## Protein levels across eight rat organs measured by Zeno SWATH DIA (rows 1–329 of 2961)

Fresh-frozen rat brain, heart, kidney, liver, lung, rear-leg skeletal muscle, spleen and testis were each digested into peptides. Each digest was analysed by micro-flow liquid chromatography on a ZenoTOF 7600 with data-independent acquisition (Zeno SWATH), and proteins were quantified with DIA-NN. The replicates are repeated injections of one digest per organ, so they show instrument precision rather than variation between animals.

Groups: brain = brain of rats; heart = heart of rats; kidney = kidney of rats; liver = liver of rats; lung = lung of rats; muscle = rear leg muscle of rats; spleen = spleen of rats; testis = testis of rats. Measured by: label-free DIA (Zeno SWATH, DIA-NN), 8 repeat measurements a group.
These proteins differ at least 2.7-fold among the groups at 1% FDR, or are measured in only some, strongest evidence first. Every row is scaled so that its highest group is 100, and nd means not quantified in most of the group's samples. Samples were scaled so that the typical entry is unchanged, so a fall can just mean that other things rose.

Symbol	brain	heart	kidney	liver	lung	muscle	spleen	testis
Ckm	<1	35	<1	<1	<1	100	<1	<1
Ca3	<1	<1	<1	48	<1	100	<1	3
Pgam2	<1	19	<1	<1	<1	100	nd	2
Fhl1	<1	6	<1	<1	12	100	<1	<1
Mbp	100	<1	nd	<1	<1	1	<1	<1
Myh4	<1	53	<1	<1	<1	100	<1	<1
Fabp3	3	100	7	<1	<1	33	<1	9
Tpm2	<1	2	<1	<1	2	100	2	<1
Myh7	<1	81	<1	<1	<1	100	<1	<1
Myl3	<1	100	<1	<1	<1	65	3	<1
Fhl2	<1	100	1	nd	<1	nd	<1	<1
Cnp	100	<1	<1	<1	<1	<1	2	<1
Pvalb	<1	nd	nd	<1	<1	100	nd	nd
Sult1a1	<1	<1	2	100	7	1	<1	4
Pygm	2	8	<1	<1	<1	100	<1	<1
S100a9	nd	1	<1	1	31	nd	100	<1
Camk2g	100	3	<1	<1	4	13	2	2
Cryab	<1	100	3	nd	<1	49	<1	nd
Ldhb	28	100	20	<1	3	15	3	12
Ak1	9	26	2	<1	1	100	<1	<1
Des	<1	100	<1	<1	5	85	7	2
Cth	<1	nd	23	100	<1	<1	<1	nd
Hmgcs2	<1	<1	<1	100	1	<1	<1	20
Gclc	2	1	100	7	1	<1	1	1
Uchl1	100	1	<1	nd	nd	1	<1	23
Myl1	<1	2	<1	<1	<1	100	nd	<1
Stxbp1	100	<1	<1	nd	<1	<1	<1	<1
Pkm	20	16	3	<1	4	100	5	6
P02761	<1	3	100	31	2	3	<1	2
Bdh1	11	17	7	100	<1	<1	1	3
Dcn	<1	49	4	<1	6	100	1	30
Pfkm	15	12	1	<1	<1	100	<1	<1
Thy1	100	<1	2	nd	<1	1	4	<1
Gpd1	8	5	12	46	<1	100	<1	10
Slc25a4	30	98	7	<1	2	100	<1	2
Actg2	2	100	2	<1	7	13	5	4
Aldoa	9	14	2	<1	1	100	2	2
S100b	100	nd	nd	nd	<1	2	nd	5
Snca	100	<1	nd	<1	<1	<1	2	1
Synpo2	2	27	<1	nd	3	100	6	<1
Rida	2	<1	89	100	2	<1	1	5
Hsd11b1	<1	<1	12	100	18	nd	nd	17
Hspb1	<1	45	3	<1	46	100	8	2
Pdlim7	<1	5	2	<1	5	100	7	1
Mb	3	100	nd	<1	<1	54	<1	<1
Fabp4	<1	100	5	<1	1	68	22	33
Atp1b1	100	15	58	2	<1	5	<1	1
Ass1	<1	<1	58	100	2	<1	<1	10
Idh2	2	100	18	4	3	25	2	<1
Gstm5	9	1	<1	2	2	2	1	100
Myl2	<1	100	2	<1	nd	38	nd	<1
Macrod1	3	74	9	10	2	100	<1	3
Amacr	<1	2	50	100	<1	2	<1	<1
Fbln5	<1	13	4	1	100	3	12	22
Ephx1	<1	<1	7	100	4	2	<1	9
Tnni2	nd	nd	nd	<1	<1	100	nd	nd
Lum	<1	75	11	6	40	100	19	41
Gpx3	<1	18	100	2	22	9	5	5
Lyz1	<1	nd	45	1	100	nd	18	nd
Col1a2	<1	40	9	6	22	100	16	81
Aldh1a1	3	13	100	88	100	4	<1	57
Hspa2	<1	1	1	6	<1	1	1	100
Pdlim5	1	49	2	2	2	100	3	<1
Hk1	100	32	10	<1	6	4	5	11
Akr1c15	1	25	13	4	100	4	nd	<1
Pgm1	5	10	3	11	1	100	<1	1
Cryz	1	2	100	8	1	3	<1	3
Tubb3	100	1	1	<1	3	2	1	21
Rgn	3	nd	18	100	<1	<1	nd	<1
Bin1	27	nd	1	<1	1	100	7	2
Cat	<1	5	30	100	6	2	5	2
Ncald	100	nd	<1	1	4	nd	<1	<1
Gatm	<1	nd	100	1	1	nd	1	2
Ryr2	5	28	2	<1	4	100	nd	2
Anpep	1	2	100	5	7	2	2	<1
Acyp2	18	31	2	<1	1	100	nd	4
Nasp	<1	2	2	3	3	nd	16	100
Flnc	<1	22	4	2	6	100	14	2
Atp2a1	nd	nd	nd	<1	<1	100	<1	nd
Nherf1	10	<1	100	14	5	nd	10	2
Phyh	<1	16	31	100	1	4	nd	4
Myh6	<1	100	<1	2	<1	11	<1	<1
Pf4	nd	4	1	3	13	nd	100	<1
Aldh4a1	3	16	59	100	2	6	2	<1
Pcbd1	<1	1	46	100	2	<1	nd	<1
Pygb	26	19	2	<1	5	100	2	2
Gstm7	32	8	1	19	2	11	<1	100
Pter	1	6	100	1	3	nd	4	<1
Pyroxd2	1	8	100	10	<1	nd	<1	4
Tpm1	1	69	1	<1	3	100	5	<1
Uqcrh	7	100	8	8	<1	40	2	2
Camk2a	100	1	<1	nd	3	8	4	1
Gstz1	6	7	18	100	3	2	<1	1
Hspb7	nd	100	nd	nd	nd	86	nd	<1
Col1a1	<1	38	9	7	22	100	17	74
Cavin2	<1	46	3	2	100	12	16	3
Ndufs6	9	100	12	8	<1	22	2	2
Ndrg1	11	3	100	<1	3	nd	6	2
Crat	8	100	15	3	1	63	<1	51
Ace	4	nd	<1	nd	100	2	2	75
Aldoc	100	<1	<1	nd	<1	3	<1	3
Ezr	11	9	100	2	42	2	19	<1
Sord	2	4	47	100	2	<1	3	7
Rhob	100	2	4	1	6	3	2	2
Pc	15	4	84	100	1	4	1	6
Coq9	4	100	9	15	1	65	1	4
Ckb	100	29	6	1	6	4	10	2
Kyat3	5	17	8	100	2	4	1	6
Hapln2	16	100	31	15	nd	nd	<1	4
Acaa2	1	100	22	80	3	23	2	8
Asrgl1	30	2	30	5	1	3	1	100
Csad	3	3	20	100	2	nd	1	1
Gsta1	nd	nd	54	100	<1	1	nd	10
RT1-Bb	nd	3	7	4	26	4	100	1
Krt19	2	3	16	2	100	7	4	1
Basp1	100	nd	8	nd	1	nd	2	6
Ndufv3	9	100	12	7	1	25	1	2
Acadl	1	100	8	27	2	20	2	1
Acy1a	3	6	100	12	3	3	2	1
Atp2a2	9	100	2	2	2	26	1	2
Acadm	1	100	38	51	3	40	3	1
Slc2a3	15	nd	nd	nd	<1	nd	3	100
Tst	8	8	45	100	7	8	1	10
Cavin1	3	71	4	1	100	37	11	8
Arg1	nd	nd	nd	100	<1	1	nd	nd
Crip2	7	100	6	16	57	5	9	1
Pecr	2	7	28	100	3	5	1	2
Ppp3r1	100	2	1	nd	4	14	2	1
Dpysl2	100	7	4	1	32	3	10	4
Acy3	1	nd	100	8	4	nd	3	1
Aldh6a1	6	62	100	84	4	11	1	6
Dbn1	100	6	4	1	5	3	6	3
Chdh	1	nd	47	100	2	nd	nd	4
Dpep1	nd	1	39	2	100	nd	3	16
Septin5	100	4	6	3	36	2	12	1
Gpx4	4	5	6	4	1	3	2	100
Acsl1	2	83	8	100	2	41	1	8
Cyb5a	2	5	17	100	9	4	5	1
Ddah1	39	11	100	27	9	2	1	14
Tmlhe	2	10	100	4	4	5	2	1
Dcxr	3	6	100	92	5	4	8	1
Krt18	1	6	7	100	20	9	1	2
Krt8	1	3	10	100	34	10	3	7
Scgb1a1	nd	nd	<1	nd	100	1	nd	nd
Mapre3	100	15	3	3	5	22	1	17
Ndufs4	14	100	17	9	1	31	2	2
Tkfc	2	1	100	78	3	3	3	67
Gstm1	7	1	1	100	3	2	2	27
Glul	100	1	42	56	1	6	19	47
Gclm	2	3	100	19	2	1	4	4
Comt	2	2	40	100	5	2	4	1
Map6	100	4	<1	nd	5	nd	2	1
Cap2	100	27	nd	nd	1	64	nd	23
Anxa1	1	14	35	4	100	14	53	11
Fscn1	100	11	5	1	18	11	19	2
Coq8a	2	48	3	22	<1	100	<1	1
Pdha1	33	100	26	8	4	50	3	1
S100a11	nd	15	25	1	100	10	37	5
Prxl2a	33	1	5	23	16	7	8	100
Gstm2	9	14	6	100	16	8	2	64
Glrx	28	7	4	28	8	100	49	2
Fah	6	49	42	100	2	11	2	2
Ppp3ca	100	3	2	2	7	13	3	2
Atp6v0a1	100	nd	3	2	3	nd	2	2
Sardh	2	nd	30	100	2	nd	2	3
Map1b	100	6	2	nd	3	3	2	9
Map1lc3a	100	9	2	2	4	5	3	8
Hmgb2	2	12	8	5	21	5	100	28
Aqp1	nd	17	100	2	32	10	6	nd
Pfn2	100	2	4	nd	2	24	2	10
Mcam	7	21	9	2	100	10	3	7
Ccdc33	nd	13	1	100	13	4	nd	4
Cox5a	13	100	15	11	2	28	4	5
Ehhadh	nd	1	28	100	<1	1	nd	<1
Etfdh	6	100	19	49	2	24	2	5
Nsf	100	2	3	2	3	2	4	3
Vamp2	100	4	5	2	9	5	4	7
Ndrg2	90	82	2	60	5	100	2	2
Cpt2	3	100	10	38	3	31	2	30
Nefl	100	nd	nd	nd	nd	<1	nd	<1
Ndufv2	18	100	20	9	2	38	2	5
Oxr1	100	11	2	9	6	nd	7	10
Ndufa5	30	100	24	8	2	40	2	5
Cycs	13	100	32	16	2	43	3	3
Nsdhl	3	nd	2	100	2	4	2	2
Ift80	17	100	14	21	2	55	3	2
Got1	46	100	12	13	2	82	3	2
Palm	100	13	24	2	13	nd	5	2
Ak2	2	29	66	100	5	8	15	14
Aldh3a2	5	3	4	100	7	2	4	5
Mt-nd5	33	100	26	8	2	53	2	4
S100a4	4	20	8	2	100	9	72	3
Ndufs1	20	100	20	9	2	39	2	4
Q5U2Q3	3	2	100	31	6	nd	2	2
Pgp	6	8	3	2	3	30	3	100
Gstk1	10	30	31	100	4	6	2	4
Sirpa	100	4	2	nd	5	nd	12	nd
Aco2	19	100	20	4	2	46	2	3
Gss	3	4	100	19	3	2	4	5
Gsta3	7	2	53	100	16	2	6	46
Uqcrfs1	17	100	13	8	2	31	2	4
Bgn	2	33	23	11	100	25	39	62
Nherf2	7	35	35	15	100	9	13	2
Ncam1	100	1	<1	nd	nd	1	2	<1
Cirbp	9	5	9	2	12	3	11	100
Crym	92	16	100	13	2	10	2	19
Cyp2d26	nd	nd	5	100	nd	<1	nd	nd
Atp1a4	23	38	100	8	nd	nd	nd	2
Lgals1	3	62	14	2	36	100	20	43
RT1-Aw2	2	14	16	25	97	8	100	24
Echdc3	nd	10	25	100	3	8	nd	2
Glud1	26	13	39	100	8	6	5	2
Acadvl	3	100	19	30	3	52	2	2
Sirt2	100	2	2	2	2	4	2	8
Lamb2	8	46	21	2	100	19	5	11
Ndufb1	12	100	13	6	3	32	2	2
Ndufa9	37	100	28	9	4	56	2	7
Aldh7a1	8	11	100	88	6	4	2	11
Ndufa10	26	100	23	10	2	40	2	4
Atp5pf	13	100	18	17	2	29	4	3
Fcer1g	nd	nd	7	5	20	nd	100	2
Anxa3	10	19	6	14	73	6	100	2
Dnajc5	100	4	7	2	7	nd	5	3
Gucy1a1	17	5	12	4	100	nd	13	2
Pdlim1	2	100	9	50	27	51	75	5
Cryl1	5	8	100	6	12	nd	4	2
Mpc2	59	100	57	26	7	73	2	25
Cnn1	2	6	7	nd	100	4	29	37
Bcam	2	41	13	nd	100	8	3	2
Tagln	8	10	20	2	100	14	87	33
H1-5	4	13	8	7	29	7	100	2
Atp2b1	100	4	6	2	14	5	4	2
Ftl1	4	8	5	100	8	2	77	38
Capg	2	24	13	8	29	nd	100	12
Uqcrc2	28	100	22	12	3	52	2	8
Pon3	nd	nd	1	100	36	nd	nd	3
Ces1f	nd	nd	95	100	<1	nd	nd	nd
Ndufs2	25	100	24	9	2	44	2	5
Mpc1	40	100	47	31	4	64	2	6
Acads	2	100	21	51	2	32	2	3
Oxct1	14	100	43	nd	2	16	2	<1
F11r	2	14	31	37	100	nd	23	15
Gfap	100	nd	1	1	nd	2	1	<1
Dpysl3	100	24	5	2	18	9	22	9
Acaa1a	3	2	29	100	4	2	4	6
Pfkp	100	6	6	2	5	nd	6	19
Pcna	2	7	8	12	13	5	100	37
Fam162a	15	100	11	19	8	20	2	5
Gys1	3	23	2	nd	3	100	nd	nd
Uqcrc1	18	100	16	10	2	45	2	5
Nit2	2	13	67	100	6	6	3	2
Cd36	nd	100	5	2	19	18	41	19
Eci1	2	100	23	51	5	19	3	5
Etfb	3	100	30	54	4	30	4	2
Acot7	100	14	2	3	3	2	5	42
Sncb	100	nd	nd	nd	nd	<1	nd	6
RT1-Db1	nd	4	9	7	32	6	100	2
Aldh1l1	4	nd	17	100	<1	4	<1	3
Ckmt2	12	100	1	1	<1	62	<1	1
Mt-atp8	29	100	26	20	2	28	3	8
Fabp9	nd	<1	nd	nd	nd	<1	<1	100
Sh3kbp1	13	100	2	nd	7	24	24	20
Fuca1	5	2	44	5	6	5	6	100
Cacna2d1	58	9	2	nd	7	100	4	nd
Tagln2	2	26	25	7	100	12	64	5
Tuba8	9	28	nd	nd	nd	100	2	40
Coro1a	21	2	4	<1	16	1	100	<1
Cd9	73	15	10	nd	100	5	20	2
Atp5pd	16	100	23	17	2	44	4	4
Syn1	100	nd	<1	<1	<1	<1	<1	<1
Ina	100	nd	<1	<1	2	nd	<1	<1
Abcd3	21	10	86	100	23	2	7	41
Hsdl2	5	100	18	12	3	27	2	7
Tpi1	18	26	11	9	2	100	4	4
Abhd14b	5	6	81	100	10	6	2	4
H1-1	2	11	9	6	21	6	100	70
Msra	5	8	100	28	6	9	3	2
Ehd2	3	35	4	4	100	24	6	8
Anxa2	3	42	26	4	100	25	31	24
Akr1a1	8	3	100	26	7	3	6	9
Coq7	7	100	13	13	3	50	nd	11
Gnao1	100	2	<1	nd	2	1	nd	1
Isyna1	6	3	5	3	8	3	5	100
Decr1	3	100	30	56	3	9	3	6
Atp2b4	100	4	8	nd	24	3	7	7
Gls	100	4	36	nd	4	5	5	3
Hadh	3	100	28	73	6	28	4	7
Acox3	3	nd	16	100	5	nd	5	3
Prelp	3	52	19	10	100	77	31	79
Gapdh	16	36	12	9	3	100	6	4
Selenbp1	3	42	52	100	93	14	13	9
Ybx3	nd	9	3	3	7	59	15	100
Pdlim3	nd	8	<1	nd	2	100	2	2
H2aj	nd	nd	2	2	nd	nd	100	nd
Niban2	9	10	16	3	100	nd	16	7
Ctsz	nd	nd	3	22	12	nd	100	nd
Tnnt2	1	100	nd	nd	nd	6	nd	<1
Acsf2	10	100	14	28	5	3	11	3
Mapre2	100	26	7	3	21	9	12	3
Gnai1	100	nd	10	nd	9	nd	nd	3
Atp1a1	100	29	99	6	6	11	4	3
Psip1	17	6	5	3	7	3	29	100
Akr1b1	18	77	17	3	26	70	26	100
Ugdh	nd	nd	44	100	2	3	1	1
Myo1c	3	25	25	7	100	13	14	8
Synj1	100	6	3	3	4	4	6	3
Ensa	100	23	5	3	11	29	24	13
Acot2	3	100	24	14	3	11	3	5
Gsta4	13	20	93	88	95	3	6	100
Rtn4	43	11	7	3	25	100	7	6
Atp1a2	100	10	nd	nd	2	35	nd	<1
Ak4	7	15	100	20	nd	nd	nd	<1
Gja1	100	73	nd	nd	3	nd	9	6
Akr7a3	nd	<1	100	58	<1	nd	<1	5
Eno2	100	nd	nd	nd	<1	nd	nd	<1
Jup	10	100	14	20	61	3	7	4
Suox	4	29	53	100	3	5	1	2
Stmn1	100	8	10	3	18	3	60	58
Apoa4	3	100	45	28	42	25	18	28
Got2	43	100	27	43	4	68	4	3
Ech1	3	100	13	25	5	16	4	6
Prkcb	100	nd	3	nd	6	nd	14	3
Pgrmc1	9	3	16	100	10	3	4	6
Eln	nd	22	4	3	100	6	17	42
Bcat2	3	100	39	2	20	35	11	60
Pea15	100	15	13	3	34	8	16	55
Fahd1	10	23	100	49	4	9	4	3
P56571	10	100	16	15	4	29	4	3
Ctnnb1	100	47	49	43	81	3	34	7

Known organ markers peak where expected. Creatine kinase M, myosin-4, parvalbumin and muscle glycogen phosphorylase peak in skeletal muscle, with heart sharing some sarcomeric proteins. Myosin light chain 3 and heart fatty acid-binding protein peak in heart, myelin basic protein and CNPase in brain, Sult1a1 and Hmgcs2 in liver, and S100-A9 in spleen. Major urinary protein is highest in kidney, in keeping with uptake of these liver-made carrier proteins from filtrate.